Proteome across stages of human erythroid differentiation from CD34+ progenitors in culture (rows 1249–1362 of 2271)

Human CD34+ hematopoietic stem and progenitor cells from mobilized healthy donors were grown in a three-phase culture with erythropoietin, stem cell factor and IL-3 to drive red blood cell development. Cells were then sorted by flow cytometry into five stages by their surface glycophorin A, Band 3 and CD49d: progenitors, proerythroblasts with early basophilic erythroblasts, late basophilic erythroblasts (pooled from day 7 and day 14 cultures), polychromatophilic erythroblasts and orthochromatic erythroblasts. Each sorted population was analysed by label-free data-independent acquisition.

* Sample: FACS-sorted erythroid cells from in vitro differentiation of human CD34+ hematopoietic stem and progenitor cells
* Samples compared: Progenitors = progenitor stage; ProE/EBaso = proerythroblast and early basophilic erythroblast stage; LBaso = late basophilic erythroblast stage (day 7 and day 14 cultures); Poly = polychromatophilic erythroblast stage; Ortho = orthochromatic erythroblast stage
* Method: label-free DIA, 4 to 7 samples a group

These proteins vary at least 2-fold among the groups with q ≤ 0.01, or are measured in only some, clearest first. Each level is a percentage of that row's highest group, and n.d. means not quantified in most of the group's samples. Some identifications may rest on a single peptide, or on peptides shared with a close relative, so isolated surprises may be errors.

* BMPR2 Bone morphogenetic protein receptor type-2; Progenitors = 38, ProE/EBaso = 78, LBaso = 90, Poly = 100, Ortho = 97
* ANXA7 Annexin A7; Progenitors = 57, ProE/EBaso = 48, LBaso = 51, Poly = 61, Ortho = 100
* XRN1 5'-3' exoribonuclease 1; Progenitors = 49, ProE/EBaso = 57, LBaso = 74, Poly = 90, Ortho = 100
* PPT1 Palmitoyl-protein thioesterase 1; Progenitors = 100, ProE/EBaso = 73, LBaso = 57, Poly = 48, Ortho = 46
* FHIP2A FHF complex subunit HOOK interacting protein 2A; Progenitors = 50, ProE/EBaso = 49, LBaso = 52, Poly = 66, Ortho = 100
* AKT1 RAC-alpha serine/threonine-protein kinase; Progenitors = 100, ProE/EBaso = 70, LBaso = 73, Poly = 59, Ortho = 24
* ACTR2 Actin-related protein 2; Progenitors = 100, ProE/EBaso = 51, LBaso = 47, Poly = 43, Ortho = 45
* GNA15 Guanine nucleotide-binding protein subunit alpha-15; Progenitors = 100, ProE/EBaso = 97, LBaso = 53, Poly = 30, Ortho = n.d.
* CGAS Cyclic GMP-AMP synthase; Progenitors = 100, ProE/EBaso = 83, LBaso = 68, Poly = 37, Ortho = 30
* TNFRSF10B Tumor necrosis factor receptor superfamily member 10B; Progenitors = 70, ProE/EBaso = 100, LBaso = 72, Poly = 31, Ortho = 29
* SCPEP1 Retinoid-inducible serine carboxypeptidase; Progenitors = 37, ProE/EBaso = 85, LBaso = 84, Poly = 100, Ortho = 67
* ACTR3 Actin-related protein 3; Progenitors = 100, ProE/EBaso = 48, LBaso = 46, Poly = 48, Ortho = 56
* AMPD2 AMP deaminase 2; Progenitors = 100, ProE/EBaso = 68, LBaso = 55, Poly = 44, Ortho = 39
* RNF24 RING finger protein 24; Progenitors = 100, ProE/EBaso = 92, LBaso = 64, Poly = 27, Ortho = n.d.
* FNTA Protein farnesyltransferase/geranylgeranyltransferase type-1 subunit alpha; Progenitors = 100, ProE/EBaso = 80, LBaso = 61, Poly = 53, Ortho = 44
* IQUB IQ motif and ubiquitin-like domain-containing protein; Progenitors = 28, ProE/EBaso = 30, LBaso = 49, Poly = 71, Ortho = 100
* NSUN4 5-cytosine rRNA methyltransferase NSUN4; Progenitors = 100, ProE/EBaso = 95, LBaso = 88, Poly = 66, Ortho = 42
* HSPG2 Basement membrane-specific heparan sulfate proteoglycan core protein; Progenitors = 100, ProE/EBaso = 21, LBaso = n.d., Poly = n.d., Ortho = n.d.
* CHAF1B Chromatin assembly factor 1 subunit B; Progenitors = 78, ProE/EBaso = 88, LBaso = 100, Poly = 96, Ortho = 41
* TATDN3 Deoxyribonuclease TATDN3; Progenitors = 40, ProE/EBaso = 54, LBaso = 78, Poly = 90, Ortho = 100
* PLIN4 Perilipin-4; Progenitors = n.d., ProE/EBaso = n.d., LBaso = n.d., Poly = 13, Ortho = 100
* TOR1AIP2 Torsin-1A-interacting protein 2; Progenitors = 47, ProE/EBaso = 53, LBaso = 55, Poly = 63, Ortho = 100
* STIL SCL-interrupting locus protein; Progenitors = 35, ProE/EBaso = 41, LBaso = 67, Poly = 100, Ortho = n.d.
* DENND10 DENN domain-containing protein 10; Progenitors = 100, ProE/EBaso = 94, LBaso = 82, Poly = 53, Ortho = 44
* SDAD1 Protein SDA1 homolog; Progenitors = 100, ProE/EBaso = 84, LBaso = 67, Poly = 44, Ortho = 35
* CARM1 Histone-arginine methyltransferase CARM1; Progenitors = 43, ProE/EBaso = 53, LBaso = 58, Poly = 70, Ortho = 100
* ZNF672 Zinc finger protein 672; Progenitors = 51, ProE/EBaso = 70, LBaso = 93, Poly = 100, Ortho = 22
* AKAP8L A-kinase anchor protein 8-like; Progenitors = 46, ProE/EBaso = 65, LBaso = 65, Poly = 69, Ortho = 100
* ATAD5 ATPase family AAA domain-containing protein 5; Progenitors = 64, ProE/EBaso = 89, LBaso = 97, Poly = 100, Ortho = 44
* SEMA4D Semaphorin-4D; Progenitors = 37, ProE/EBaso = 36, LBaso = 36, Poly = 37, Ortho = 100
* IL2RG Cytokine receptor common subunit gamma; Progenitors = 100, ProE/EBaso = 54, LBaso = 31, Poly = n.d., Ortho = n.d.
* MARF1 Meiosis regulator and mRNA stability factor 1; Progenitors = 41, ProE/EBaso = 43, LBaso = 52, Poly = 58, Ortho = 100
* ACP1 Low molecular weight phosphotyrosine protein phosphatase; Progenitors = 49, ProE/EBaso = 52, LBaso = 57, Poly = 73, Ortho = 100
* LMO2 Rhombotin-2; Progenitors = 61, ProE/EBaso = 91, LBaso = 100, Poly = 78, Ortho = 40
* R3HDM1 R3H domain-containing protein 1; Progenitors = 100, ProE/EBaso = 87, LBaso = 74, Poly = 56, Ortho = 23
* ARHGDIA Rho GDP-dissociation inhibitor 1; Progenitors = 100, ProE/EBaso = 52, LBaso = 48, Poly = 44, Ortho = 46
* WDR62 WD repeat-containing protein 62; Progenitors = 45, ProE/EBaso = 62, LBaso = 78, Poly = 93, Ortho = 100
* CNN2 Calponin-2; Progenitors = 100, ProE/EBaso = 47, LBaso = 37, Poly = 29, Ortho = 46
* C19orf53 Leydig cell tumor 10 kDa protein homolog; Progenitors = 39, ProE/EBaso = 45, LBaso = 48, Poly = 65, Ortho = 100
* HACL1 2-hydroxyacyl-CoA lyase 1; Progenitors = 100, ProE/EBaso = 96, LBaso = 92, Poly = 85, Ortho = 41
* OAS3 2'-5'-oligoadenylate synthase 3; Progenitors = 100, ProE/EBaso = 11, LBaso = n.d., Poly = n.d., Ortho = n.d.
* ZNF385A Zinc finger protein 385A; Progenitors = 100, ProE/EBaso = 51, LBaso = 28, Poly = n.d., Ortho = n.d.
* LRCH3 DISP complex protein LRCH3; Progenitors = 100, ProE/EBaso = 62, LBaso = 53, Poly = 36, Ortho = 41
* GLS Glutaminase kidney isoform, mitochondrial; Progenitors = 100, ProE/EBaso = 86, LBaso = 74, Poly = 54, Ortho = 48
* TPRN Taperin; Progenitors = 100, ProE/EBaso = 69, LBaso = 54, Poly = 28, Ortho = n.d.
* TRAPPC2L Trafficking protein particle complex subunit 2-like protein; Progenitors = 93, ProE/EBaso = 100, LBaso = 90, Poly = 75, Ortho = 40
* SLC25A24 Mitochondrial adenyl nucleotide antiporter SLC25A24; Progenitors = 100, ProE/EBaso = 23, LBaso = 21, Poly = n.d., Ortho = n.d.
* TP53BP2 Apoptosis-stimulating of p53 protein 2; Progenitors = 9, ProE/EBaso = 23, LBaso = 25, Poly = 21, Ortho = 100
* TCF3 Transcription factor E2-alpha; Progenitors = 49, ProE/EBaso = 81, LBaso = 93, Poly = 100, Ortho = 47
* ARB2A Cotranscriptional regulator ARB2A; Progenitors = 100, ProE/EBaso = 84, LBaso = 93, Poly = 44, Ortho = 32
* UTP4 U3 small nucleolar RNA-associated protein 4 homolog; Progenitors = 100, ProE/EBaso = 90, LBaso = 75, Poly = 47, Ortho = 32
* TALDO1 Transaldolase; Progenitors = 59, ProE/EBaso = 47, LBaso = 50, Poly = 63, Ortho = 100
* TRNT1 CCA tRNA nucleotidyltransferase 1, mitochondrial; Progenitors = 100, ProE/EBaso = 90, LBaso = 75, Poly = 60, Ortho = 48
* PSMD5 26S proteasome non-ATPase regulatory subunit 5; Progenitors = 50, ProE/EBaso = 56, LBaso = 62, Poly = 75, Ortho = 100
* STRN4 Striatin-4; Progenitors = 46, ProE/EBaso = 44, LBaso = 53, Poly = 71, Ortho = 100
* POP7 Ribonuclease P protein subunit p20; Progenitors = 100, ProE/EBaso = 78, LBaso = 68, Poly = 75, Ortho = 27
* GNL2 Nucleolar GTP-binding protein 2; Progenitors = 100, ProE/EBaso = 95, LBaso = 72, Poly = 44, Ortho = 30
* RAB3D Ras-related protein Rab-3D; Progenitors = 100, ProE/EBaso = 24, LBaso = 21, Poly = n.d., Ortho = n.d.
* TBC1D23 TBC1 domain family member 23; Progenitors = 38, ProE/EBaso = 57, LBaso = 58, Poly = 65, Ortho = 100
* ZCCHC8 Zinc finger CCHC domain-containing protein 8; Progenitors = 47, ProE/EBaso = 61, LBaso = 68, Poly = 100, Ortho = 95
* CLCN2 Chloride channel protein 2; Progenitors = 30, ProE/EBaso = 46, LBaso = 58, Poly = 92, Ortho = 100
* GTF2E1 General transcription factor IIE subunit 1; Progenitors = 100, ProE/EBaso = 80, LBaso = 65, Poly = 48, Ortho = 15
* MLKL Mixed lineage kinase domain-like protein; Progenitors = 100, ProE/EBaso = 50, LBaso = 35, Poly = n.d., Ortho = n.d.
* SENP7 Sentrin-specific protease 7; Progenitors = 32, ProE/EBaso = 34, LBaso = 37, Poly = 71, Ortho = 100
* TCF20 Transcription factor 20; Progenitors = 77, ProE/EBaso = 100, LBaso = 73, Poly = 52, Ortho = 40
* AK6 Adenylate kinase isoenzyme 6; Progenitors = 95, ProE/EBaso = 100, LBaso = 83, Poly = 44, Ortho = 44
* CEP192 Centrosomal protein of 192 kDa; Progenitors = 43, ProE/EBaso = 64, LBaso = 71, Poly = 100, Ortho = 81
* ANXA4 Annexin A4; Progenitors = 100, ProE/EBaso = 81, LBaso = 71, Poly = 45, Ortho = 45
* CHMP7 Charged multivesicular body protein 7; Progenitors = 98, ProE/EBaso = 100, LBaso = 98, Poly = 84, Ortho = 40
* SIPA1 Signal-induced proliferation-associated protein 1; Progenitors = 100, ProE/EBaso = 39, LBaso = 36, Poly = 42, Ortho = 39
* POLR1D DNA-directed RNA polymerases I and III subunit RPAC2; Progenitors = 100, ProE/EBaso = 86, LBaso = 78, Poly = 53, Ortho = 48
* CCP110 Centriolar coiled-coil protein of 110 kDa; Progenitors = 43, ProE/EBaso = 64, LBaso = 72, Poly = 100, Ortho = 62
* DNAJC13 DnaJ homolog subfamily C member 13; Progenitors = 48, ProE/EBaso = 45, LBaso = 53, Poly = 65, Ortho = 100
* ANKFY1 Rabankyrin-5; Progenitors = 42, ProE/EBaso = 57, LBaso = 63, Poly = 76, Ortho = 100
* LRPAP1 Alpha-2-macroglobulin receptor-associated protein; Progenitors = 100, ProE/EBaso = 68, LBaso = 64, Poly = 49, Ortho = 35
* FBXL20 F-box/LRR-repeat protein 20; Progenitors = 48, ProE/EBaso = 71, LBaso = 84, Poly = 92, Ortho = 100
* CREBBP CREB-binding protein; Progenitors = 48, ProE/EBaso = 52, LBaso = 55, Poly = 73, Ortho = 100
* MRTO4 mRNA turnover protein 4 homolog; Progenitors = 98, ProE/EBaso = 100, LBaso = 89, Poly = 63, Ortho = 50
* NOL11 Nucleolar protein 11; Progenitors = 100, ProE/EBaso = 94, LBaso = 87, Poly = 50, Ortho = 35
* ZFTRAF1 Zinc finger TRAF-type-containing protein 1; Progenitors = 40, ProE/EBaso = 58, LBaso = 74, Poly = 84, Ortho = 100
* OSBPL6 Oxysterol-binding protein-related protein 6; Progenitors = 100, ProE/EBaso = 43, LBaso = 45, Poly = 66, Ortho = 66
* ABR Active breakpoint cluster region-related protein; Progenitors = 100, ProE/EBaso = 41, LBaso = 24, Poly = 34, Ortho = n.d.
* DEK Protein DEK; Progenitors = 50, ProE/EBaso = 53, LBaso = 62, Poly = 89, Ortho = 100
* ACYP1 Acylphosphatase-1; Progenitors = 47, ProE/EBaso = 51, LBaso = 54, Poly = 78, Ortho = 100
* TRMT1 tRNA (guanine(26)-N(2))-dimethyltransferase; Progenitors = 86, ProE/EBaso = 100, LBaso = 89, Poly = 68, Ortho = 50
* SMN1 Survival motor neuron protein; Progenitors = 100, ProE/EBaso = 92, LBaso = 74, Poly = 53, Ortho = 19
* KYAT1 Kynurenine--oxoglutarate transaminase 1; Progenitors = 31, ProE/EBaso = 35, LBaso = 37, Poly = 47, Ortho = 100
* GARS1 Glycine--tRNA ligase; Progenitors = 49, ProE/EBaso = 51, LBaso = 63, Poly = 87, Ortho = 100
* NQO2 Ribosyldihydronicotinamide dehydrogenase [quinone]; Progenitors = 45, ProE/EBaso = 45, LBaso = 47, Poly = 63, Ortho = 100
* ADISSP Adipose-secreted signaling protein; Progenitors = 40, ProE/EBaso = 46, LBaso = 52, Poly = 68, Ortho = 100
* RRS1 Ribosome biogenesis regulatory protein homolog; Progenitors = 95, ProE/EBaso = 100, LBaso = 93, Poly = 68, Ortho = 49
* HEXA Beta-hexosaminidase subunit alpha; Progenitors = 100, ProE/EBaso = 68, LBaso = 49, Poly = 44, Ortho = 40
* ECE1 Endothelin-converting enzyme 1; Progenitors = 98, ProE/EBaso = 100, LBaso = 95, Poly = 86, Ortho = 49
* ATP7B Copper-transporting ATPase 2; Progenitors = 40, ProE/EBaso = 54, LBaso = 57, Poly = 61, Ortho = 100
* MRPS18B Small ribosomal subunit protein mS40; Progenitors = 100, ProE/EBaso = 94, LBaso = 77, Poly = 53, Ortho = 39
* RMND5A E3 ubiquitin-protein transferase RMND5A; Progenitors = 45, ProE/EBaso = 55, LBaso = 63, Poly = 73, Ortho = 100
* KIAA0319L Dyslexia-associated protein KIAA0319-like protein; Progenitors = 100, ProE/EBaso = 84, LBaso = 99, Poly = 58, Ortho = 26
* CPD Carboxypeptidase D; Progenitors = 85, ProE/EBaso = 100, LBaso = 76, Poly = 34, Ortho = 30
* ARL8B ADP-ribosylation factor-like protein 8B; Progenitors = 54, ProE/EBaso = 33, LBaso = 34, Poly = 60, Ortho = 100
* TAF1C TATA box-binding protein-associated factor RNA polymerase I subunit C; Progenitors = 17, ProE/EBaso = 10, LBaso = 35, Poly = 78, Ortho = 100
* GALC Galactocerebrosidase; Progenitors = 100, ProE/EBaso = 85, LBaso = 45, Poly = 28, Ortho = n.d.
* ACAA2 3-ketoacyl-CoA thiolase, mitochondrial; Progenitors = 46, ProE/EBaso = 62, LBaso = 65, Poly = 93, Ortho = 100
* ADPGK ADP-dependent glucokinase; Progenitors = 100, ProE/EBaso = 61, LBaso = 47, Poly = 39, Ortho = 46
* SGPL1 Sphingosine-1-phosphate lyase 1; Progenitors = 36, ProE/EBaso = 72, LBaso = 81, Poly = 100, Ortho = 96
* PPM1A Protein phosphatase 1A; Progenitors = 49, ProE/EBaso = 47, LBaso = 51, Poly = 64, Ortho = 100
* GSTM1 Glutathione S-transferase Mu 1; Progenitors = 100, ProE/EBaso = 72, LBaso = 54, Poly = 52, Ortho = 35
* MRPS27 Small ribosomal subunit protein mS27; Progenitors = 96, ProE/EBaso = 100, LBaso = 85, Poly = 62, Ortho = 47
* CRIP1 Cysteine-rich protein 1; Progenitors = 100, ProE/EBaso = 41, LBaso = 24, Poly = 22, Ortho = 21
* UBE2E1 Ubiquitin-conjugating enzyme E2 E1; Progenitors = 100, ProE/EBaso = 89, LBaso = 56, Poly = 30, Ortho = n.d.
* RPL36 Large ribosomal subunit protein eL36; Progenitors = 99, ProE/EBaso = 100, LBaso = 91, Poly = 52, Ortho = 33
* RABL6 Rab-like protein 6; Progenitors = 49, ProE/EBaso = 53, LBaso = 64, Poly = 85, Ortho = 100
* TOP2B DNA topoisomerase 2-beta; Progenitors = 49, ProE/EBaso = 59, LBaso = 73, Poly = 100, Ortho = 48
* ABI1 Abl interactor 1; Progenitors = 100, ProE/EBaso = 46, LBaso = 42, Poly = 32, Ortho = 25
* CCM2 Cerebral cavernous malformations 2 protein; Progenitors = 100, ProE/EBaso = 30, LBaso = 35, Poly = 25, Ortho = n.d.